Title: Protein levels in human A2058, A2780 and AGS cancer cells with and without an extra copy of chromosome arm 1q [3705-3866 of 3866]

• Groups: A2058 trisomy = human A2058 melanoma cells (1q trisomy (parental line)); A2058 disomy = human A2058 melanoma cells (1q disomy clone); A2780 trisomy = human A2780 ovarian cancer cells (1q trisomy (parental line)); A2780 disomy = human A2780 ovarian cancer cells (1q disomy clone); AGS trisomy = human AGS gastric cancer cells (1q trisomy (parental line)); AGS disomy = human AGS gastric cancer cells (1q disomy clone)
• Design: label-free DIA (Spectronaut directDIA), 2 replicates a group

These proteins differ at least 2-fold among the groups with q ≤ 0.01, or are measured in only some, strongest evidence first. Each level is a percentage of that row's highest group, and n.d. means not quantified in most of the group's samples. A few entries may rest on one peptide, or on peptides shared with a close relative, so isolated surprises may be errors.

gene name	A2058 trisomy	A2058 disomy	A2780 trisomy	A2780 disomy	AGS trisomy	AGS disomy
DGKH	83	66	85	100	45	55
RBIS	58	38	63	100	45	42
UQCR10	93	100	75	68	49	45
ANKS1A	100	55	43	46	78	78
BIRC5	74	100	53	42	57	70
TRERF1	36	48	100	77	n.d.	n.d.
ALKBH7	55	49	98	100	43	44
MARCHF7	48	47	100	94	84	76
SEMA6B	43	48	100	57	n.d.	n.d.
LRRC8E	39	49	n.d.	n.d.	85	100
UNG	100	79	58	77	43	46
TRMT2B	74	100	48	38	47	71
MRTFB	65	49	60	45	100	78
ELF2	79	68	100	83	66	42
PNPLA4	40	55	92	100	53	n.d.
FBXO28	85	83	100	66	78	47
PHF3	64	59	100	75	57	49
JAG1	72	84	60	38	100	100
TRAPPC10	85	100	48	52	92	90
NUDT15	58	59	39	48	66	100
RABL2A/RABL2B	53	48	100	86	65	52
TDP2	49	56	100	99	57	49
TTC13	70	53	100	82	75	45
STIM2	73	72	51	48	89	100
GKAP1	38	n.d.	100	82	n.d.	38
C1orf43	73	52	100	58	41	39
SDHAF2	100	90	50	61	42	57
TCF4	45	n.d.	100	56	38	n.d.
ESPL1	75	70	100	81	51	41
ALAS1	70	100	40	64	74	81
MED9	93	100	73	43	61	65
TGIF1	41	45	79	100	67	73
TMPPE	50	76	55	44	93	100
CDC7	90	73	100	64	45	50
ZNF740	68	77	100	39	85	54
MRPS17	92	100	79	84	49	59
CERS5	43	99	66	100	44	65
NAF1	62	62	100	84	62	49
C3	95	97	39	41	100	82
CASTOR2	68	42	100	82	70	85
CISD3	95	100	49	60	39	40
ADCY9	90	63	100	70	40	64
GLIPR2	49	66	69	100	83	69
GJC1	74	100	42	40	n.d.	n.d.
SURF2	85	100	45	45	62	63
OSBPL1A	100	49	90	98	66	76
RNF187	40	55	63	67	100	84
BCL2L2	82	66	100	84	55	46
ABRACL	52	46	50	89	99	100
ZBTB11	71	87	100	64	42	50
SLMAP	47	56	68	52	95	100
UBIAD1	86	100	67	54	68	47
TMBIM6	39	64	54	43	71	100
RAB25	69	73	99	47	100	82
REXO1	n.d.	39	100	85	67	73
PRPF3	64	47	100	75	72	66
STX5	53	72	50	46	77	100
CARD6	62	100	n.d.	n.d.	47	48
C9orf40	82	68	100	80	49	56
MED13L	63	40	100	78	72	47
TMEM192	96	74	97	100	60	49
TOPBP1	95	87	100	90	61	49
PATZ1	58	86	100	74	51	43
GCHFR	39	42	68	52	67	100
C11orf98	63	49	88	100	68	65
RPL39/RPL39P5	91	98	45	56	99	100
IFI27L2	84	99	100	68	63	48
GEN1	57	57	100	98	53	46
DONSON	53	49	100	85	53	53
MT-ND4	67	53	94	100	61	47
GPAA1	89	100	66	41	50	54
ARFRP1	73	97	45	56	83	100
ICE1	100	93	100	83	46	66
MBLAC1	96	100	77	88	43	43
DMXL2	60	78	87	100	49	49
PPTC7	100	85	41	48	49	50
UQCRH	76	100	41	56	50	53
MARF1	100	78	88	70	58	48
NSD1	43	48	100	71	66	56
SLC25A17	77	47	100	88	53	55
SNX9	100	75	50	66	n.d.	n.d.
SMARCA1	44	68	100	80	52	64
MBD2	62	100	81	77	55	42
SIRPA	100	72	89	85	44	n.d.
MTRF1	78	100	52	68	49	54
PIGG	67	100	58	44	61	65
SYDE1	43	59	85	100	n.d.	n.d.
MLYCD	100	92	45	55	64	60
SAT2	59	41	47	100	47	53
TCEANC2	100	67	81	79	77	42
FANCA	63	58	100	74	52	49
YAF2	48	49	100	91	70	53
SFT2D2	100	89	64	47	77	49
MAFG	54	67	100	80	46	47
TUBB	98	100	45	56	74	81
HERC1	100	72	51	52	52	48
CKLF	46	100	n.d.	n.d.	n.d.	n.d.
ANKRD1	n.d.	n.d.	n.d.	n.d.	41	100
NSL1	72	49	100	74	78	55
SENP1	72	60	93	100	72	48
CWC25	88	64	100	92	83	48
ZNF609	65	74	100	85	50	59
BSCL2	84	100	70	44	41	66
DGUOK	64	68	68	100	43	55
TXNDC17	81	100	49	53	62	62
RASSF7	49	50	45	53	100	81
BRPF1	57	57	100	87	55	48
LRR1	55	51	74	48	100	72
CKAP2	82	100	95	53	43	51
RNH1	67	99	43	62	94	100
ZNF629	48	51	100	89	95	81
BAZ1A	83	100	73	47	99	89
CMC2	95	79	68	100	45	54
PLPP6	61	100	49	51	51	70
RB1CC1	91	100	57	62	47	52
HACD3	43	54	100	64	47	58
CFH	56	80	100	83	43	43
PHF8	45	47	100	78	58	65
PFN2	43	100	50	63	n.d.	n.d.
ENO3	83	87	100	89	49	63
ESYT1	46	55	53	45	81	100
EIF5A	79	100	44	46	50	59
KIF26B	n.d.	n.d.	n.d.	n.d.	100	47
FHIP1B	49	49	51	55	96	100
ZNF451	54	45	100	89	50	61
NFIA	100	86	71	45	86	52
MON1B	87	96	50	73	97	100
TRIAP1	49	48	64	100	45	53
ARID4A	56	47	100	95	61	60
PRKD1	96	52	48	62	100	94
SEC63	80	100	91	52	44	44
LRRC28	55	49	90	100	60	70
KYAT1	46	47	100	94	n.d.	n.d.
MCFD2	76	95	89	100	49	46
COMTD1	100	69	52	69	53	44
ZFYVE21	46	60	62	74	97	100
MT-CO1	100	66	45	52	75	56
ZNF146	47	59	97	70	100	94
GEMIN8	100	81	56	54	52	45
SASS6	79	89	100	75	50	51
POLR1F	100	84	50	48	64	60
RAB10	53	61	65	48	87	100
SUCO	53	45	66	100	56	49
MX2	52	49	n.d.	n.d.	100	77
H2AZ1/H2AZ2	81	100	70	48	87	65
TECPR2	100	70	46	70	69	78
NIPAL4	52	58	47	49	100	85
MIDEAS	72	100	64	48	79	76
ZMPSTE24	59	98	75	47	81	100
INPP4A	57	48	71	100	93	93
RUSF1	65	100	88	61	46	47
LYSMD1	100	78	98	68	51	48
ATF2	67	62	88	100	49	55
PMM1	98	100	64	69	49	52
ZFYVE19	100	75	47	51	48	47
C5orf24	68	56	100	75	51	48
RAB34	91	50	77	100	85	91
TAF13	49	55	79	82	100	92
ZBTB21	47	60	100	67	79	79
PHF10	89	64	100	93	49	53
AGGF1	96	87	94	100	48	57
GLI3	100	50	n.d.	n.d.	n.d.	n.d.